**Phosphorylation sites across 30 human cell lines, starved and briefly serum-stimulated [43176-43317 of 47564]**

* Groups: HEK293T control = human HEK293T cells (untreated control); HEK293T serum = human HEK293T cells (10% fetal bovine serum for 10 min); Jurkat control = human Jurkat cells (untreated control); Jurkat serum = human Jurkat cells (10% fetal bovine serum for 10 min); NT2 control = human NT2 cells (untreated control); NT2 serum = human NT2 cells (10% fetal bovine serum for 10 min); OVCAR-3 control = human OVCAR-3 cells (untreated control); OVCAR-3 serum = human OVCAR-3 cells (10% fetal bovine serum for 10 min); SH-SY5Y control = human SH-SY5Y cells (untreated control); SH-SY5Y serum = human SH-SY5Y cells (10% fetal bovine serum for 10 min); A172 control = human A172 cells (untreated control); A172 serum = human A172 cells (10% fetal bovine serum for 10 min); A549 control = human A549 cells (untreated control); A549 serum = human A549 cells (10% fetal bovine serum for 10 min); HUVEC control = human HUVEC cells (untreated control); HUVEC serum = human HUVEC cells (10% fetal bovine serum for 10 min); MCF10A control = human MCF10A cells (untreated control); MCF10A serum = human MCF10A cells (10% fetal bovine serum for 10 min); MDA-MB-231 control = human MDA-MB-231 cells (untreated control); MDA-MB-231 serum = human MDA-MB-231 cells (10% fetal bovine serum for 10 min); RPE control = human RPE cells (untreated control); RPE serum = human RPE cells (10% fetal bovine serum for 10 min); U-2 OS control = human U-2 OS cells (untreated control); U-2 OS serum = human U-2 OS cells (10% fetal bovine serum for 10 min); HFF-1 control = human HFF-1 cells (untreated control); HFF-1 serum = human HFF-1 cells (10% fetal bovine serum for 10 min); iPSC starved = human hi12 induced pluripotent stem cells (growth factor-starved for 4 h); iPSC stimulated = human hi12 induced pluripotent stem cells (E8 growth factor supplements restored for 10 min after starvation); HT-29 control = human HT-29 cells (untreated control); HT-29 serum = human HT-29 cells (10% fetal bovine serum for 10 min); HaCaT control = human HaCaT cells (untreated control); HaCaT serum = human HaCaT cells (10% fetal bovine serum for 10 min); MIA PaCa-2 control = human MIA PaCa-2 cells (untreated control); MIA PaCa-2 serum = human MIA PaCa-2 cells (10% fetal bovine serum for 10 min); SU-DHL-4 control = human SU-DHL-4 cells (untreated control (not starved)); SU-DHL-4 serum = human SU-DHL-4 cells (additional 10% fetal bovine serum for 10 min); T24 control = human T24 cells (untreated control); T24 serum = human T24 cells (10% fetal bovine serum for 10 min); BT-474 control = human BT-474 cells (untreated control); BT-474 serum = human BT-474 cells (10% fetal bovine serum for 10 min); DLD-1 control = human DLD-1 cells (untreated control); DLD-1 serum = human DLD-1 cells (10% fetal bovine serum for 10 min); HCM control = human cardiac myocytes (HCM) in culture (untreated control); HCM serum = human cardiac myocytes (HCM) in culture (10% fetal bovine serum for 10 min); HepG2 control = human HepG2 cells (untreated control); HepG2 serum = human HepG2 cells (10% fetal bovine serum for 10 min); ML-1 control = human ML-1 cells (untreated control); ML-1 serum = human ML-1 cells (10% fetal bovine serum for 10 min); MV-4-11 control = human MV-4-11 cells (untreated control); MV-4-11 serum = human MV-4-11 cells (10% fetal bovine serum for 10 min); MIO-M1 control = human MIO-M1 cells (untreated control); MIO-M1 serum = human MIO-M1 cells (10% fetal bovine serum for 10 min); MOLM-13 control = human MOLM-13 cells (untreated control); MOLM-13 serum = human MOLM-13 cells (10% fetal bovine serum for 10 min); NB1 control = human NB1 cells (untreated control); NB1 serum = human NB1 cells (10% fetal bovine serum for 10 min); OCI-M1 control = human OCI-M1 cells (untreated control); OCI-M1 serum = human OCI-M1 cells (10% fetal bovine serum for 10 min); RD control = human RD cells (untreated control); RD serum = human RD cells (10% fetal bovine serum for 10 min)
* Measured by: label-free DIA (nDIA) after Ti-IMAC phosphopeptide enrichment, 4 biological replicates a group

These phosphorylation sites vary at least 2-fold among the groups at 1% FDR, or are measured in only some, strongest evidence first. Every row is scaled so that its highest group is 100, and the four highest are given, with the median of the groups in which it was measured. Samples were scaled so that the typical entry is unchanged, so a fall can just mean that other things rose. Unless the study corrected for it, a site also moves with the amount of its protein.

CARMIL2 S1355 [Q6F5E8]: SU-DHL-4 serum (100), SU-DHL-4 control (83), Jurkat control (39), Jurkat serum (28), median of 6 (28); YES1 Y336 [P07947]: NT2 control (100), MCF10A control (46), MCF10A serum (44), U-2 OS control (39), median of 8 (23); SLC12A6 S50 [Q9UHW9]: HaCaT control (100), HaCaT serum (7); IL1RL1 T59 [Q01638]: Jurkat control (100), Jurkat serum (8); CKAP4 S422 [Q07065]: SU-DHL-4 control (100), SU-DHL-4 serum (46), A172 control (12), A172 serum (9); DACT2 Y567 [Q5SW24]: OVCAR-3 control (100), NT2 serum (25), NT2 control (21), OVCAR-3 serum (20), median of 6 (20); PRDM8 S512 [Q9NQV8]: HFF-1 serum (100), HFF-1 control (11); MAP7D1 T816 [Q3KQU3]: NB1 serum (100), NB1 control (5); NOMO3 S825 [P69849]: MOLM-13 serum (100), MOLM-13 control (70), OCI-M1 serum (29), OCI-M1 control (20); AKNA S1010 [Q7Z591]: MV-4-11 control (100), MOLM-13 control (82), SU-DHL-4 control (43), SU-DHL-4 serum (43), median of 8 (40); TIMM13 S7 [Q9Y5L4]: MOLM-13 serum (100), MOLM-13 control (90), iPSC starved (60), iPSC stimulated (6); SORBS1 T762 [Q9BX66]: MIO-M1 control (100), MIO-M1 serum (72), DLD-1 serum (26), DLD-1 control (17), median of 6 (17); NSD2 S495 [O96028]: OVCAR-3 serum (100), OVCAR-3 control (79), T24 serum (21), SH-SY5Y serum (14), median of 6 (14); DLD T240 and/or S258 [P09622]: HEK293T control (100), HEK293T serum (57), OVCAR-3 control (33), OVCAR-3 serum (22), median of 6 (22); CNTRL S1653 [Q7Z7A1]: SU-DHL-4 control (100), SU-DHL-4 serum (78), MOLM-13 serum (49), MOLM-13 control (36), median of 8 (28).
PHF1 S106 [O43189]: HaCaT control (100), HaCaT serum (50), iPSC stimulated (11), iPSC starved (6); STIM2 S678 [Q9P246]: MIO-M1 control (100), MIO-M1 serum (11); CKB T322 [P12277]: NB1 control (100), NB1 serum (6); PPFIA3 T34 and/or T37 [O75145]: BT-474 serum (100), BT-474 control (81), A549 serum (18), A549 control (18); TRMT10A S2 [Q8TBZ6]: U-2 OS control (100), NT2 control (99), NT2 serum (69), U-2 OS serum (5); PRDM10 S1088 [Q9NQV6]: SU-DHL-4 serum (100), U-2 OS serum (36), MV-4-11 serum (35), iPSC stimulated (25), median of 18 (17); PKP2 S183 [Q99959]: HaCaT serum (100), DLD-1 control (10), DLD-1 serum (9), HaCaT control (5); LZTS1 S71 [Q9Y250]: ML-1 control (100), MIO-M1 serum (87), NB1 control (76), HCM control (62), median of 16 (43); BORA T12 [Q6PGQ7]: Jurkat control (100), Jurkat serum (85), MOLM-13 control (84), MOLM-13 serum (53), median of 6 (53); TUT4 S831 [Q5TAX3]: Jurkat control (100), ML-1 serum (89), RD control (74), HCM control (71), median of 10 (54); GAB2 Y324 [Q9UQC2]: MOLM-13 control (100), MOLM-13 serum (69), MV-4-11 control (33), OCI-M1 control (32), median of 8 (25); RFX3 T158 [P48380]: MIO-M1 serum (100), MIO-M1 control (11), MDA-MB-231 serum (7), MDA-MB-231 control (6); GABPA T159 [Q06546]: SH-SY5Y serum (100), A172 serum (75), A172 control (36), SH-SY5Y control (10); PSMB10 S100 [P40306]: MCF10A serum (100), MCF10A control (6); TRIP12 S977 [Q14669]: MDA-MB-231 control (100), MDA-MB-231 serum (8).
ACIN1 S499 [Q9UKV3]: HepG2 control (100), HepG2 serum (69), RD control (28), NB1 control (26), median of 8 (25); GIGYF2 T665 [Q6Y7W6]: SU-DHL-4 control (100), SU-DHL-4 serum (87), iPSC stimulated (20), OCI-M1 control (20), median of 6 (20); CRACD S542 [Q6ZU35]: SH-SY5Y serum (100), SH-SY5Y control (59), iPSC stimulated (16), iPSC starved (11); MIGA2 Y567 [Q7L4E1]: MIA PaCa-2 control (100), RPE serum (70), RPE control (52), HFF-1 control (47), median of 8 (40); ACAP3 T158 [Q96P50]: ML-1 serum (100), ML-1 control (98), MIO-M1 control (20), MIO-M1 serum (15); SLC7A11 S8 [Q9UPY5]: ML-1 control (100), HepG2 control (88), HepG2 serum (61), MIO-M1 control (60), median of 10 (33); TGFB1I1 T155 [O43294]: HUVEC control (100), MIO-M1 control (60), RPE control (35), HUVEC serum (32), median of 8 (30); PKN2 T124 [Q16513]: T24 serum (100), HaCaT serum (80), T24 control (40), HT-29 serum (39), median of 8 (32); PPP1CA S310 [P62136]: HCM control (100), HCM serum (97), T24 control (15), T24 serum (10); SACS S2429 [Q9NZJ4]: HFF-1 control (100), HUVEC serum (38), HUVEC control (32), HFF-1 serum (19), median of 6 (19); CAVIN2 S37 [O95810]: HUVEC serum (100), HUVEC control (99), MIA PaCa-2 control (14), MIA PaCa-2 serum (12); ZNF462 S2460 [Q96JM2]: NT2 control (100), SH-SY5Y control (56), SH-SY5Y serum (47), NT2 serum (29), median of 6 (29); RPS6 S107 [P62753]: SU-DHL-4 control (100), SU-DHL-4 serum (84), MV-4-11 serum (62), MV-4-11 control (56), median of 10 (44); H2AZ1 T104 [P0C0S5]: SU-DHL-4 control (100), SU-DHL-4 serum (7); PARP2 S353 [Q9UGN5]: MOLM-13 serum (100), MOLM-13 control (79), OCI-M1 serum (63), OCI-M1 control (52), median of 8 (39).
ADNP S393 [Q9H2P0]: BT-474 control (100), BT-474 serum (82), SH-SY5Y control (62), iPSC starved (61), median of 6 (61); VRTN T461 [Q9H8Y1]: iPSC stimulated (100), iPSC starved (82), NT2 serum (29), NT2 control (27); PABPC1 Y194 [P11940]: MOLM-13 control (100), MOLM-13 serum (90), MV-4-11 serum (49), SU-DHL-4 serum (23), median of 6 (23); RLF S830 [Q13129]: ML-1 control (100), ML-1 serum (22), RPE control (19), HUVEC control (14), median of 6 (14); TAF6L S521 [Q9Y6J9]: HaCaT serum (100), SH-SY5Y serum (37), HaCaT control (36), OVCAR-3 serum (28), median of 8 (26); HLTF Y394 [Q14527]: MDA-MB-231 serum (100), MDA-MB-231 control (8); BUB1 T173 [O43683]: U-2 OS control (100), A172 serum (90), U-2 OS serum (44), MDA-MB-231 control (43), median of 8 (38); MTMR3 T911 [Q13615]: HepG2 control (100), HepG2 serum (73), HaCaT serum (42), HaCaT control (7); AKAP9 T3468 [Q99996]: OCI-M1 serum (100), OCI-M1 control (8); DISP2 S125 [A7MBM2]: ML-1 serum (100), NB1 serum (99), NB1 control (50), ML-1 control (7); RAVER1 S474 [Q8IY67]: OCI-M1 control (100), Jurkat serum (71), Jurkat control (54), OCI-M1 serum (48), median of 10 (38); SLCO1B7 S4 [G3V0H7]: HCM serum (100), HCM control (6); CACTIN S135 [Q8WUQ7]: NT2 control (100), RD control (80), RD serum (62), MIO-M1 serum (37), median of 12 (23); ZMYM6 S759 [O95789]: MOLM-13 serum (100), SU-DHL-4 serum (52), SU-DHL-4 control (44), MOLM-13 control (39), median of 6 (39); EXPH5 S1074 [Q8NEV8]: HT-29 serum (100), HaCaT serum (85), HaCaT control (75), OVCAR-3 serum (72), median of 12 (55).
SENP1 S84 [Q9P0U3]: MV-4-11 serum (100), MV-4-11 control (34), Jurkat control (16), Jurkat serum (7); SDK2 S2022 [Q58EX2]: U-2 OS control (100), U-2 OS serum (95), HEK293T serum (47), HEK293T control (16); CCDC186 T744 [Q7Z3E2]: HFF-1 control (100), HepG2 serum (100), HFF-1 serum (69), HepG2 control (5); ZNF318 S512 [Q5VUA4]: MCF10A serum (100), MCF10A control (9); SNX1 S115 [Q13596]: HFF-1 serum (100), HFF-1 control (12); DRG1 T220 [Q9Y295]: HEK293T control (100), HEK293T serum (37), SH-SY5Y control (10), SH-SY5Y serum (8); RAB33B S154 [Q9H082]: NB1 serum (100), NB1 control (79), BT-474 serum (33), DLD-1 control (31), median of 6 (31); ROBO1 S1141 [Q9Y6N7]: iPSC stimulated (100), iPSC starved (6); RIC8A S155 [Q9NPQ8]: OCI-M1 serum (100), OCI-M1 control (98), SU-DHL-4 control (18), SU-DHL-4 serum (16); BRWD3 S1347 [Q6RI45]: NT2 control (100), NT2 serum (6); SEC24D S826 [O94855]: ML-1 control (100), MIO-M1 control (98), HCM control (85), ML-1 serum (84), median of 18 (33); NOSIP S195 [Q9Y314]: BT-474 control (100), iPSC starved (96), OCI-M1 serum (70), iPSC stimulated (49), median of 6 (49); HCAR2 Y357 [Q8TDS4]: HaCaT serum (100), HaCaT control (12); L1TD1 T800 [Q5T7N2]: iPSC stimulated (100), iPSC starved (88), NT2 serum (26), NT2 control (7); CUX2 S1142 [O14529]: SH-SY5Y control (100), SH-SY5Y serum (94), NB1 serum (44), NB1 control (41), median of 6 (41).
ACKR3 S355 [P25106]: ML-1 control (100), ML-1 serum (99), RPE serum (99), BT-474 control (69), median of 8 (55); RUBCNL S29 [Q9H714]: MOLM-13 serum (100), MOLM-13 control (95), iPSC stimulated (25), iPSC starved (13); FAM117A S91 [Q9C073]: OCI-M1 serum (100), OCI-M1 control (6); GAK T342 [O14976]: SU-DHL-4 serum (100), SU-DHL-4 control (97), HCM control (30), HCM serum (9); RTN4 S666 [Q9NQC3]: iPSC stimulated (100), RD serum (31), iPSC starved (28), RD control (15); FBXO38 S724 [Q6PIJ6]: HepG2 control (100), HepG2 serum (80), ML-1 control (48), ML-1 serum (36), median of 16 (25); HBS1L Y656 [Q9Y450]: iPSC stimulated (100), MOLM-13 control (90), iPSC starved (58), OCI-M1 serum (57), median of 6 (57); DIDO1 T603 [Q9BTC0]: HT-29 serum (100), HaCaT serum (90), HT-29 control (82), BT-474 serum (55), median of 8 (44); TMEM266 S463 [Q2M3C6]: NT2 serum (100), NT2 control (91), HEK293T control (43), HEK293T serum (5); NCOA5 S9 [Q9HCD5]: HepG2 control (100), HFF-1 control (81), RPE control (78), HaCaT control (76), median of 60 (51); ACAP2 S560 [Q15057]: Jurkat control (100), Jurkat serum (5); DST S3818 [Q03001]: RPE serum (100), RPE control (8); NFATC3 S256 [Q12968]: MV-4-11 serum (100), OCI-M1 serum (63), Jurkat control (61), MV-4-11 control (56), median of 8 (51); CKAP2L S120 [Q8IYA6]: RD control (100), SH-SY5Y serum (90), OVCAR-3 serum (66), RD serum (61), median of 8 (41); SLX4IP T136 [Q5VYV7]: OCI-M1 serum (100), OCI-M1 control (66), ML-1 control (49), ML-1 serum (27), median of 6 (27).
TUBB4B S168 [P68371]: MOLM-13 serum (100), MOLM-13 control (80), ML-1 control (53), iPSC starved (34), median of 6 (34); FANCM S661 [Q8IYD8]: HEK293T control (100), MIO-M1 serum (99), OVCAR-3 serum (72), ML-1 serum (68), median of 12 (23); EIF5B S190 [O60841]: SU-DHL-4 serum (100), Jurkat serum (93), HUVEC serum (85), Jurkat control (66), median of 8 (50); GGT7 S79 [Q9UJ14]: NB1 control (100), HFF-1 control (47), NB1 serum (33), HFF-1 serum (6); EPB41L5 Y499 [Q9HCM4]: A549 control (100), A549 serum (8); NMRAL1 T29 [Q9HBL8]: SU-DHL-4 serum (100), SU-DHL-4 control (63), MOLM-13 serum (17), MOLM-13 control (15); ZBTB43 S142 [O43298]: RD serum (100), MOLM-13 serum (18), MOLM-13 control (10), RD control (5); NCL Y463 [P19338]: iPSC starved (100), iPSC stimulated (12), HEK293T serum (8), HEK293T control (8); TICAM1 S210 [Q8IUC6]: OCI-M1 serum (100), DLD-1 control (78), OCI-M1 control (63), DLD-1 serum (19), median of 6 (19); ACADVL S485 [P49748]: MV-4-11 serum (100), HFF-1 serum (96), MV-4-11 control (88), MIO-M1 serum (76), median of 14 (38); PTPRK S835 [Q15262]: HT-29 serum (100), HT-29 control (67), HaCaT serum (54), HaCaT control (6); PRKDC T2645 [P78527]: OVCAR-3 control (100), MOLM-13 serum (100), MOLM-13 control (69), MIO-M1 serum (69), median of 12 (43); SLK S14 [Q9H2G2]: HUVEC serum (100), HaCaT serum (12), HaCaT control (10), HUVEC control (6); ZDBF2 S1327 [Q9HCK1]: NB1 control (100), A172 control (52), NB1 serum (13), A172 serum (5); SOD2 S52 [P04179]: HepG2 serum (100), HepG2 control (7).
LAT S40 [O43561]: Jurkat control (100), Jurkat serum (96), OCI-M1 serum (88), MV-4-11 control (51), median of 6 (51); SMCR8 T604 [Q8TEV9]: NT2 serum (100), NT2 control (6); HELZ2 T2266 [Q9BYK8]: HCM control (100), OVCAR-3 serum (33), HCM serum (26), OVCAR-3 control (6); AKAP12 S1390 [Q02952]: A549 control (100), HUVEC serum (48), iPSC stimulated (39), iPSC starved (39), median of 6 (39); PALM3 S72 [A6NDB9]: NT2 control (100), SH-SY5Y control (38), OVCAR-3 control (12), NT2 serum (10), median of 6 (10); ZNF609 Y903 [O15014]: SH-SY5Y serum (100), U-2 OS serum (88), U-2 OS control (78), SH-SY5Y control (55), median of 6 (55); DENND1C S628 [Q8IV53]: MV-4-11 control (100), MV-4-11 serum (96), MOLM-13 control (32), MOLM-13 serum (24); TOR1AIP1 S263 [Q5JTV8]: RPE serum (100), HaCaT serum (69), HaCaT control (49), RPE control (11); DSTN S88 [P60981]: A549 control (100), A549 serum (30), T24 serum (29), MCF10A control (12), median of 8 (12); MAP2 S1324 [P11137]: NB1 control (100), NB1 serum (45), SH-SY5Y serum (28), SU-DHL-4 serum (15), median of 10 (10); VPS52 S337 [Q8N1B4]: Jurkat control (100), Jurkat serum (62), SU-DHL-4 control (45), MOLM-13 control (36), median of 10 (31); NKD2 S18 [Q969F2]: MV-4-11 serum (100), MV-4-11 control (86), OCI-M1 serum (45), Jurkat control (36), median of 8 (33); RFC5 S295 [P40937]: Jurkat control (100), Jurkat serum (6); ATAD2B S86 [Q9ULI0]: Jurkat control (100), SH-SY5Y control (98), NT2 serum (78), HEK293T control (74), median of 10 (65); MAP1B S1917 [P46821]: A172 control (100), iPSC starved (68), A172 serum (46), SH-SY5Y control (29), median of 8 (21).
C6orf132 S837 [Q5T0Z8]: OVCAR-3 control (100), BT-474 control (91), BT-474 serum (64), HaCaT control (63), median of 10 (53); GDI2 S65 [P50395]: MDA-MB-231 control (100), MDA-MB-231 serum (9); SPTBN1 S1670 [Q01082]: DLD-1 control (100), DLD-1 serum (82), HCM control (34), HUVEC control (26), median of 8 (25); ZNF281 S198 [Q9Y2X9]: MIO-M1 serum (100), A549 serum (35), A549 control (11), MIO-M1 control (9); DOCK9 S1252 [Q9BZ29]: HUVEC control (100), HUVEC serum (12); BRSK2 T459 [Q8IWQ3]: NT2 control (100), NT2 serum (69), HEK293T serum (53), iPSC stimulated (32), median of 6 (32); C16orf54 T206 [Q6UWD8]: MOLM-13 control (100), MOLM-13 serum (56), SU-DHL-4 control (25), SU-DHL-4 serum (19), median of 6 (19); BRCA1 Y1463 [P38398]: NT2 control (100), NT2 serum (33), MIO-M1 serum (11), MIO-M1 control (10); GLIS3 S10 [Q8NEA6]: HCM control (100), ML-1 control (96), RPE serum (83), HCM serum (47), median of 8 (47); RGCC T109 [Q9H4X1]: MDA-MB-231 control (100), OVCAR-3 serum (81), OVCAR-3 control (12), MDA-MB-231 serum (7); TNFAIP1 S301 [Q13829]: OVCAR-3 control (100), MIA PaCa-2 serum (90), MIA PaCa-2 control (83), OVCAR-3 serum (76), median of 6 (76); BRAF S339 [P15056]: MIA PaCa-2 serum (100), MIA PaCa-2 control (70), RD control (21), RD serum (10); LCP2 S410 [Q13094]: OCI-M1 serum (100), OCI-M1 control (70), Jurkat serum (49), MOLM-13 control (45), median of 8 (41); ILDR2 S285 [Q71H61]: ML-1 serum (100), ML-1 control (8); SRPRA T316 [P08240]: MIO-M1 serum (100), MIO-M1 control (61), MOLM-13 control (13), MOLM-13 serum (13).
ARHGAP30 S291 [Q7Z6I6]: SU-DHL-4 control (100), HUVEC control (73), MOLM-13 control (53), MOLM-13 serum (52), median of 12 (34); CWC22 S108 [Q9HCG8]: HepG2 serum (100), HepG2 control (58), SU-DHL-4 control (36), OCI-M1 control (16), median of 6 (16); GPR39 S442 [O43194]: HT-29 control (100), HT-29 serum (64), HUVEC serum (63), HUVEC control (10); ZNF521 S542 [Q96K83]: RD control (100), RD serum (9); PLD2 S888 [O14939]: MIA PaCa-2 control (100), MIA PaCa-2 serum (96), HaCaT control (60), A549 control (48), median of 18 (29); NCOR1 Y1601 [O75376]: SH-SY5Y control (100), SH-SY5Y serum (57), HaCaT serum (40), HaCaT control (6); DMTN S22 [Q08495]: OCI-M1 serum (100), OCI-M1 control (67), HepG2 control (27), A549 serum (20), median of 6 (20).